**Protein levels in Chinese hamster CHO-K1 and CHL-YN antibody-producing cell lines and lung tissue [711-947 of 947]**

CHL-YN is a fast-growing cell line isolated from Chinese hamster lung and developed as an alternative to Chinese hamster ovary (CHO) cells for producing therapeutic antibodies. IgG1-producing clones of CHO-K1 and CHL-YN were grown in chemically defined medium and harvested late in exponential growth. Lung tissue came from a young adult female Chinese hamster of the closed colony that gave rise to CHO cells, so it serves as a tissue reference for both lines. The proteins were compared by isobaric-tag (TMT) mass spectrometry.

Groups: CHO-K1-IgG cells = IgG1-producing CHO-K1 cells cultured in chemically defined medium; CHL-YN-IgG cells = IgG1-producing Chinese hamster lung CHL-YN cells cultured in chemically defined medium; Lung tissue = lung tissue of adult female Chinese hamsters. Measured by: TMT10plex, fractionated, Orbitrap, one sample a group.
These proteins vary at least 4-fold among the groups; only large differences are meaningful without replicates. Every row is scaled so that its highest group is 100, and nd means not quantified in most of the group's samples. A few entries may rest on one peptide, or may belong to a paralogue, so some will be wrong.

| gene or accession | protein name | CHO-K1-IgG cells | CHL-YN-IgG cells | Lung tissue |
| --- | --- | --- | --- | --- |
| ERE84358.1 | putative ATP-dependent RNA helicase DDX58-like protein | 29 | 15 | 100 |
| XP_027258215.1 | enoyl-CoA hydratase domain-containing protein 2, mitochondrial isoform X1 | 20 | 46 | 100 |
| EGW12138.1 | hypothetical protein I79_025101 | 2 | 2 | 100 |
| XP_035300346.1 | omega-amidase NIT2 isoform X2 | 13 | 92 | 100 |
| XP_007638395.1 | band 4.1-like protein 5 isoform X4 | 10 | 10 | 100 |
| XP_027255093.1 | UPF0500 protein C1orf216 homolog | 6 | 5 | 100 |
| ERE67564.1 | patched domain-containing protein 3 | 24 | 41 | 100 |
| XP_027283605.1 | platelet endothelial cell adhesion molecule isoform X1 | 18 | 21 | 100 |
| XP_027282628.1 | smoothelin-like protein 2 isoform X2 | 8 | 5 | 100 |
| XP_035297064.1 | microtubule cross-linking factor 1 isoform X3 | 100 | 18 | 70 |
| XP_035300035.1 | platelet glycoprotein Ib beta chain-like | 4 | 6 | 100 |
| XP_027246245.1 | calcium-binding protein 39-like | 66 | 24 | 100 |
| XP_027272833.1 | WD repeat-containing protein 60 | 100 | 27 | 24 |
| XP_016833115.1 | biglycan | 12 | 12 | 100 |
| XP_027277520.1 | phosphatidate cytidylyltransferase 2 isoform X1 | 3 | 29 | 100 |
| XP_003496837.1 | serpin B9 | 9 | 5 | 100 |
| XP_027244635.1 | apolipoprotein M | 3 | 4 | 100 |
| ERE89106.1 | serum albumin-like protein | 3 | 3 | 100 |
| XP_035310912.1 | endothelial protein C receptor | 30 | 4 | 100 |
| XP_035293953.1 | sperm-associated antigen 5 isoform X2 | 100 | 62 | 24 |
| ERE78540.1 | extracellular matrix protein 2 | 5 | 4 | 100 |
| XP_007650623.1 | nidogen-2 isoform X1, partial | 11 | 35 | 100 |
| EGW12063.1 | Ig heavy chain V region IR2 | 9 | 8 | 100 |
| ERE87768.1 | monocarboxylate transporter 2-like protein | 9 | 41 | 100 |
| ERE66609.1 | pleckstrin homology domain-containing family A member 5-like protein | 12 | 13 | 100 |
| XP_027281988.1 | diamine acetyltransferase 2 isoform X2 | 8 | 14 | 100 |
| XP_027293403.1 | histone-lysine N-methyltransferase SMYD1 isoform X1 | 5 | 6 | 100 |
| XP_027244212.1 | N-acylethanolamine-hydrolyzing acid amidase | 6 | 8 | 100 |
| EGW03250.1 | RNA-binding protein FUS | 12 | 15 | 100 |
| ERE72012.1 | Zinc finger, C2H2-like containing protein | 3 | 3 | 100 |
| ERE69954.1 | catenin delta-1 isoform 2 | 2 | 21 | 100 |
| XP_003515340.3 | filamin-binding LIM protein 1 isoform X1 | 19 | 14 | 100 |
| EGW12057.1 | Leucine-rich repeat-containing protein 66 | 8 | 6 | 100 |
| XP_035301726.1 | nck-associated protein 5 isoform X2 | 8 | 13 | 100 |
| EGW05331.1 | Apolipoprotein C-IV | 9 | 9 | 100 |
| XP_027253221.1 | sp110 nuclear body protein isoform X4 | 36 | 17 | 100 |
| EGW07470.1 | 4-hydroxyphenylpyruvate dioxygenase | 5 | 6 | 100 |
| XP_007652530.1 | guanylate-binding protein 5 isoform X1 | 6 | 6 | 100 |
| XP_007648228.2 | U4/U6.U5 tri-snRNP-associated protein 1 isoform X1 | 100 | 11 | 18 |
| ERE72873.1 | astrocytic phosphoprotein PEA-15 | 51 | 20 | 100 |
| XP_003514297.3 | breast cancer anti-estrogen resistance protein 3 homolog isoform X4 | 100 | 17 | 72 |
| ERE74465.1 | serotransferrin-like protein | 20 | 18 | 100 |
| XP_035314572.1 | integrin beta-4 isoform X1 | 23 | 17 | 100 |
| ERE84124.1 | bcl-2-associated transcription factor 1 | 10 | 21 | 100 |
| NP_001278876.1 | adenylosuccinate synthetase isozyme 1 | 19 | 12 | 100 |
| XP_003497488.2 | catalase isoform X1 | 100 | 2 | 4 |
| XP_035298659.1 | MAGUK p55 subfamily member 7 | 3 | 15 | 100 |
| XP_027258910.1 | caveolae-associated protein 4 | 100 | 7 | 11 |
| XP_027285254.1 | catenin alpha-2 isoform X4 | 24 | 26 | 100 |
| XP_007639462.2 | inhibitor of growth protein 2 isoform X1 | 100 | 68 | 24 |
| ERE84762.1 | myelin basic protein S-like isoform 1 | 10 | 13 | 100 |
| ERE85864.1 | FCH and double SH3 domain protein 1 | 100 | 24 | 91 |
| ERE81351.1 | plectin | 14 | 22 | 100 |
| SRI | Sorcin | 37 | 16 | 100 |
| ERE73918.1 | polymeric immunoglobulin receptor isoform 1 | 13 | 15 | 100 |
| XP_027250941.2 | PDZ domain-containing protein GIPC2 isoform X2 | 7 | 8 | 100 |
| ERE81961.1 | endophilin-A1 | 3 | 4 | 100 |
| XP_027263359.2 | pro-interleukin-16 isoform X2 | 9 | 12 | 100 |
| ERE90483.1 | guanylate cyclase soluble subunit beta-1-like protein | 5 | 4 | 100 |
| XP_027250534.1 | transcription factor jun-D | 100 | 34 | 20 |
| XP_027259295.1 | pleckstrin homology domain-containing family F member 2 | 21 | 47 | 100 |
| XP_027287814.1 | melanoma-associated antigen D2 | 62 | 12 | 100 |
| ERE68938.1 | alanine--glyoxylate aminotransferase 2-like 2 | 5 | 4 | 100 |
| ERE66891.1 | anion exchange protein 2 isoform 1 | 56 | 22 | 100 |
| XP_027291054.1 | protein mono-ADP-ribosyltransferase PARP9, partial | 97 | 18 | 100 |
| XP_035313304.1 | omega-amidase NIT2 isoform X2 | 100 | 5 | 27 |
| XP_027244530.1 | proteasome subunit beta type-9 | 58 | 12 | 100 |
| XP_035294941.1 | fibroblast growth factor 1 isoform X1 | 6 | 8 | 100 |
| XP_035298668.1 | supervillin isoform X1 | 17 | 9 | 100 |
| ERE83897.1 | gasdermin-D | 75 | 22 | 100 |
| ERE73919.1 | specifically androgen-regulated protein | 3 | 3 | 100 |
| NP_001230985.1 | guanine nucleotide-binding protein G(i) subunit alpha-1 | 28 | 11 | 100 |
| ERE63682.1 | amine oxidase [flavin-containing] B | 9 | 11 | 100 |
| ERE90322.1 | aldose reductase-related protein 1 | 10 | 30 | 100 |
| XP_035306251.1 | 2-hydroxyacylsphingosine 1-beta-galactosyltransferase isoform X3 | 49 | 100 | 20 |
| XP_027260301.1 | integrin alpha-M isoform X2 | 11 | 13 | 100 |
| XP_035298600.1 | cadherin-13 isoform X2 | 3 | 3 | 100 |
| ERE80340.1 | plexin domain-containing protein 2, partial | 9 | 11 | 100 |
| ERE81909.1 | calmodulin-binding transcription activator 1-like protein | 32 | 19 | 100 |
| EGW14039.1 | Long palate, lung and nasal epithelium carcinoma-associated protein 1 | 3 | 4 | 100 |
| ERE68610.1 | myosin light chain 4-like protein | 3 | 3 | 100 |
| XP_027271629.1 | 60S ribosomal protein L36a-like | 77 | 100 | 10 |
| EGV93388.1 | Intelectin-1a | 15 | 15 | 100 |
| XP_016833590.2 | procollagen-lysine,2-oxoglutarate 5-dioxygenase 2 isoform X1 | 100 | 18 | 80 |
| XP_007641070.2 | protein arginine N-methyltransferase 3 isoform X1 | 100 | 78 | 21 |
| NP_001231342.1 | arylamine N-acetyltransferase 2 | 4 | 6 | 100 |
| XP_027243682.1 | insulin receptor substrate 2 isoform X2 | 24 | 100 | 40 |
| XP_003500692.1 | protein tyrosine phosphatase type IVA 2 | 95 | 100 | 15 |
| XP_035303348.1 | V-type proton ATPase subunit C 2 | 6 | 8 | 100 |
| ERE68278.1 | hippocalcin-like protein 1 | 14 | 19 | 100 |
| ERE90274.1 | coagulation factor X-like protein | 4 | 4 | 100 |
| XP_035303569.1 | neural cell adhesion molecule 1 isoform X5 | 100 | 13 | 30 |
| NP_001233651.1 | excitatory amino acid transporter 1 | 24 | 100 | 17 |
| XP_027246764.1 | insulin-like growth factor-binding protein 7 isoform X2 | 6 | 18 | 100 |
| XP_035305325.1 | coiled-coil domain-containing protein 8-like | 26 | 8 | 100 |
| NP_001230935.1 | carbonyl reductase 2 | 100 | 61 | 23 |
| EGV92855.1 | Complement component C7 | 12 | 9 | 100 |
| ERE82721.1 | rho guanine nucleotide exchange factor 16 | 100 | 18 | 67 |
| ERE80314.1 | USP6-like protein isoform 1 | 24 | 31 | 100 |
| XP_035313552.1 | ryanodine receptor 2 isoform X1 | 6 | 6 | 100 |
| XP_035295837.1 | 60S ribosomal protein L36a-like | 73 | 100 | 23 |
| ERE71433.1 | minor histocompatibility antigen H13-like protein | 21 | 100 | 40 |
| ERE69827.1 | tyrosine-protein phosphatase non-receptor type substrate 1 | 21 | 100 | 82 |
| XP_035315081.1 | dematin isoform X2 | 7 | 8 | 100 |
| XP_016835003.2 | G-rich sequence factor 1 isoform X1 | 68 | 100 | 21 |
| ERE86048.1 | acid sphingomyelinase-like phosphodiesterase 3a-like protein | 7 | 7 | 100 |
| ERE80221.1 | tripartite motif-containing protein 3 | 33 | 17 | 100 |
| EGW11230.1 | Liver carboxylesterase | 7 | 8 | 100 |
| XP_027261314.1 | lon protease homolog 2, peroxisomal | 23 | 100 | 76 |
| XP_003499056.1 | phosphatidate cytidylyltransferase 2 isoform X1 | 100 | 5 | 15 |
| XP_035299991.1 | carboxypeptidase N subunit 2 | 1 | 2 | 100 |
| XP_007647463.2 | ferritin light chain isoform X1 | 23 | 88 | 100 |
| XP_035300646.1 | plakophilin-2 | 6 | 7 | 100 |
| ERE74950.1 | claudin-3-like protein | 1 | 2 | 100 |
| XP_027287784.1 | dedicator of cytokinesis protein 11 isoform X2 | 95 | 18 | 100 |
| XP_035303468.1 | spermatid-specific linker histone H1-like protein | 7 | 8 | 100 |
| ERE89837.1 | myosin-11 | 7 | 10 | 100 |
| XP_027279463.1 | disabled homolog 2-interacting protein isoform X1 | 41 | 14 | 100 |
| ERE81630.1 | protein argonaute-3-like protein | 10 | 35 | 100 |
| XP_035301571.1 | serine protease inhibitor A3N-like | 5 | 4 | 100 |
| ERE65245.1 | ephrin-B1-like protein | 9 | 15 | 100 |
| ERE72769.1 | ig heavy chain V-III region VH26-like protein, partial | 14 | 12 | 100 |
| XP_027289966.1 | probable bifunctional dTTP/UTP pyrophosphatase/methyltransferase protein | 33 | 23 | 100 |
| XP_016819088.2 | leucine-rich repeat flightless-interacting protein 1 isoform X13 | 100 | 20 | 81 |
| EGW05257.1 | Coatomer subunit zeta-2 | 6 | 6 | 100 |
| XP_035301320.1 | apolipoprotein A-II isoform X1 | 7 | 15 | 100 |
| XP_035309814.1 | CD99 antigen isoform X2 | 70 | 14 | 100 |
| ERE90974.1 | myeloid leukemia factor 1-like protein | 16 | 14 | 100 |
| ERE84061.1 | complement component C8 alpha chain | 3 | 2 | 100 |
| ERE86838.1 | splicing factor U2AF subunit-like protein | 53 | 100 | 13 |
| XP_027288651.1 | synaptotagmin-like protein 4 isoform X1 | 27 | 24 | 100 |
| ERE65195.1 | protein Shroom4 | 91 | 24 | 100 |
| XP_027283474.1 | T-cell-specific guanine nucleotide triphosphate-binding protein 2 isoform X2 | 7 | 7 | 100 |
| XP_003510172.2 | leukosialin isoform X1 | 100 | 20 | 73 |
| ERE80036.1 | phosphatase and actin regulator 1-like protein | 8 | 7 | 100 |
| XP_027244148.1 | LIM and senescent cell antigen-like-containing domain protein 1 isoform X1 | 17 | 17 | 100 |
| ERE66665.1 | nuclear pore membrane glycoprotein | 12 | 14 | 100 |
| XP_035297107.1 | anoctamin-1 isoform X8 | 5 | 4 | 100 |
| XP_027280513.1 | UMP-CMP kinase 2, mitochondrial isoform X2 | 9 | 9 | 100 |
| ERE70151.1 | napsin-A | 8 | 9 | 100 |
| XP_035300465.1 | sodium-coupled neutral amino acid transporter 3 | 22 | 100 | 32 |
| XP_027253249.1 | nucleolin isoform X2 | 30 | 100 | 23 |
| ERE86347.1 | protein AMBP-like protein | 7 | 9 | 100 |
| ERE87503.1 | cornifin-A-like protein | 100 | 18 | 46 |
| XP_035305938.1 | non-histone chromosomal protein HMG-17 | 28 | 19 | 100 |
| XP_027265945.1 | pleckstrin homology domain-containing family A member 7 isoform X2 | 6 | 11 | 100 |
| XP_027258881.1 | choline transporter-like protein 1 isoform X5 | 52 | 21 | 100 |
| XP_027244376.1 | ATP-binding cassette sub-family F member 1 isoform X2 | 76 | 100 | 24 |
| XP_027282875.1 | solute carrier family 25 member 35 isoform X1 | 24 | 18 | 100 |
| XP_027260992.1 | phytanoyl-CoA dioxygenase, peroxisomal | 100 | 35 | 21 |
| XP_027251220.1 | pyruvate dehydrogenase E1 component subunit alpha, testis-specific form, mitochondrial isoform X2 | 56 | 100 | 15 |
| ERE75559.1 | lysosome-associated membrane glycoprotein 3 | 2 | 2 | 100 |
| XP_035293074.1 | tubulin beta-2A chain isoform X1 | 24 | 25 | 100 |
| ERE66337.1 | vesicle-associated membrane protein 5 | 11 | 4 | 100 |
| XP_035307549.1 | catenin alpha-3 isoform X2 | 24 | 17 | 100 |
| EGW09721.1 | hypothetical protein I79_023306 | 4 | 4 | 100 |
| ERE74592.1 | coronin-2B | 6 | 6 | 100 |
| XP_035299399.1 | choline transporter-like protein 2 isoform X8 | 29 | 20 | 100 |
| XP_027249460.1 | extracellular matrix protein 1 isoform X1 | 18 | 17 | 100 |
| ERE83020.1 | acyl-coenzyme A thioesterase 11 | 18 | 6 | 100 |
| XP_027245947.1 | integral membrane protein 2B | 16 | 48 | 100 |
| ERE80317.1 | hypothetical protein H671_3g8941 | 46 | 23 | 100 |
| XP_027281451.1 | histone H3.3A isoform X2 | 13 | 21 | 100 |
| XP_027264555.1 | aldehyde dehydrogenase family 3 member B1 isoform X2 | 23 | 19 | 100 |
| ERE79939.1 | protein MICAL-2-like protein | 90 | 20 | 100 |
| ERE72071.1 | actin, alpha cardiac muscle 1-like protein | 17 | 14 | 100 |
| ERE67030.1 | Immunoglobulin V-set containing protein | 4 | 4 | 100 |
| XP_035305601.1 | collagen alpha-6(IV) chain isoform X3 | 2 | 3 | 100 |
| XP_003508266.1 | histidine-rich glycoprotein | 11 | 17 | 100 |
| ERE72563.1 | exocyst complex component 3-like protein 4 | 10 | 14 | 100 |
| XP_035299895.1 | neutrophilic granule protein | 7 | 7 | 100 |
| XP_003510235.2 | sodium- and chloride-dependent neutral and basic amino acid transporter B(0+) isoform X1 | 10 | 11 | 100 |
| XP_027266669.1 | single-pass membrane and coiled-coil domain-containing protein 4 isoform X1 | 100 | 21 | 56 |
| XP_027270506.1 | myosin light chain 3 isoform X1 | 4 | 5 | 100 |
| ERE72987.1 | plasma serine protease inhibitor-like protein | 18 | 20 | 100 |
| XP_027279020.1 | prostaglandin E synthase isoform X1 | 11 | 100 | 18 |
| XP_027277707.1 | probable cytosolic iron-sulfur protein assembly protein CIAO1 isoform X2 | 55 | 100 | 24 |
| ERE81011.1 | aspartoacylase-2-like protein | 100 | 16 | 39 |
| XP_027287458.1 | uncharacterized protein C8orf76 homolog | 100 | 49 | 23 |
| XP_027278836.1 | collagen alpha-1(V) chain isoform X2 | 26 | 21 | 100 |
| XP_035311788.1 | scavenger receptor class F member 2 isoform X1 | 35 | 9 | 100 |
| XP_027255048.1 | protein OSCP1 isoform X1 | 21 | 49 | 100 |
| XP_027265831.1 | cathepsin J isoform X1 | 7 | 8 | 100 |
| EGW12065.1 | Ig heavy chain V region 3 | 4 | 4 | 100 |
| XP_003506475.1 | tRNA methyltransferase 10 homolog C | 100 | 1 | 9 |
| XP_027251468.1 | calcium/calmodulin-dependent protein kinase type II subunit delta isoform X5 | 100 | 28 | 21 |
| XP_007652279.2 | immunity-related GTPase family M protein 1 | 10 | 6 | 100 |
| ERE72116.1 | olfactory receptor 4K3-like protein | 47 | 100 | 22 |
| ERE70915.1 | glycine amidinotransferase | 7 | 6 | 100 |
| ERE85207.1 | actin filament-associated protein 1-like 1 | 6 | 8 | 100 |
| XP_027244003.1 | phosphoglycerate mutase 2 | 4 | 4 | 100 |
| ERE84714.1 | SH3 domain-binding protein 4 | 17 | 10 | 100 |
| XP_035294952.1 | LIM and senescent cell antigen-like-containing domain protein 2 isoform X3 | 4 | 6 | 100 |
| XP_027247612.1 | H-2 class I histocompatibility antigen, Q10 alpha chain-like isoform X1 | 14 | 7 | 100 |
| XP_003509426.1 | protein Z-dependent protease inhibitor isoform X1 | 7 | 6 | 100 |
| ERE74837.1 | cell surface glycoprotein MUC18 isoform 1 | 11 | 13 | 100 |
| XP_035294646.1 | triadin isoform X2 | 5 | 5 | 100 |
| XP_027270955.1 | short transient receptor potential channel 6 isoform X1 | 9 | 12 | 100 |
| XP_035310175.1 | tudor domain-containing protein 7 | 100 | 18 | 87 |
| XP_027263343.1 | hepatoma-derived growth factor-related protein 3 isoform X2 | 36 | 3 | 100 |
| XP_035297584.1 | G protein-coupled receptor kinase 5 isoform X2 | 11 | 11 | 100 |
| XP_027289140.1 | wiskott-Aldrich syndrome protein | 11 | 10 | 100 |
| ERE89656.1 | zinc transporter ZIP8-like protein | 100 | 23 | 24 |
| XP_027279823.1 | adenylate cyclase type 9 isoform X1 | 43 | 25 | 100 |
| ERE67638.1 | histone acetyltransferase, partial | 15 | 100 | 23 |
| ERE87659.1 | guanylate-binding protein 6 | 14 | 9 | 100 |
| ERE72957.1 | epoxide hydrolase 1-like protein | 8 | 5 | 100 |
| XP_027262936.1 | nuclear factor NF-kappa-B p100 subunit isoform X2 | 100 | 24 | 40 |
| XP_003503724.1 | rhotekin-2 isoform X1 | 18 | 18 | 100 |
| XP_003515852.1 | CMP-N-acetylneuraminate-beta-galactosamide-alpha-2,3-sialyltransferase 1 isoform X1 | 100 | 21 | 46 |
| XP_027285692.1 | apolipoprotein L domain-containing protein 1 isoform X2 | 18 | 3 | 100 |
| XP_003515286.1 | glutathione S-transferase Mu 7 | 100 | 15 | 12 |
| XP_027260278.1 | transforming growth factor beta-1-induced transcript 1 protein isoform X4 | 27 | 20 | 100 |
| XP_027276483.1 | 60S ribosomal protein L13a | 43 | 100 | 24 |
| XP_035307504.1 | protein S100-A16 | 17 | 16 | 100 |
| XP_027258386.1 | 4-hydroxyphenylpyruvate dioxygenase-like protein | 14 | 100 | 21 |
| XP_035310215.1 | cytochrome c oxidase assembly protein COX20, mitochondrial isoform X1 | 60 | 100 | 23 |
| ERE82097.1 | sialidase-2 | 7 | 5 | 100 |
| XP_035300582.1 | kininogen-1 isoform X4 | 6 | 3 | 100 |
| ERE73069.1 | regulator of G-protein signaling 18-like protein | 8 | 7 | 100 |
| XP_027270716.1 | lysyl oxidase homolog 1 isoform X2 | 71 | 11 | 100 |
| XP_027250076.2 | collagen alpha-1(XVIII) chain isoform X4 | 9 | 18 | 100 |
| XP_027261541.1 | CKLF-like MARVEL transmembrane domain-containing protein 4 isoform X2 | 25 | 16 | 100 |
| EGW08257.1 | Serine protease inhibitor A3N | 4 | 7 | 100 |
| ERE74979.1 | immunoglobulin iota chain-like protein | 7 | 7 | 100 |
| XP_027269388.1 | cytohesin-3 isoform X1 | 17 | 16 | 100 |
| EGW11808.1 | Tripartite motif-containing protein 30 | 57 | 7 | 100 |
| ERE92255.1 | pyruvate kinase isozymes R/L | 12 | 14 | 100 |
| XP_003508139.1 | sushi domain-containing protein 2 isoform X1 | 16 | 19 | 100 |
| XP_035306859.1 | guanylate-binding protein 4 isoform X3 | 8 | 5 | 100 |
| XP_027266237.1 | glucose-fructose oxidoreductase domain-containing protein 1 isoform X1 | 18 | 19 | 100 |
| XP_027248023.1 | rho GTPase-activating protein 9 isoform X2 | 22 | 37 | 100 |
| XP_027247450.1 | profilin-2 isoform X2 | 100 | 24 | 29 |
| QPP11374.1 | gag polyprotein | 100 | 17 | 23 |
| EGV99100.1 | NLR family member X1 | 15 | 36 | 100 |
| EGW13228.1 | 2'-5'-oligoadenylate synthetase 1 | 4 | 6 | 100 |
| XP_035304079.1 | rho guanine nucleotide exchange factor 15 isoform X2 | 7 | 9 | 100 |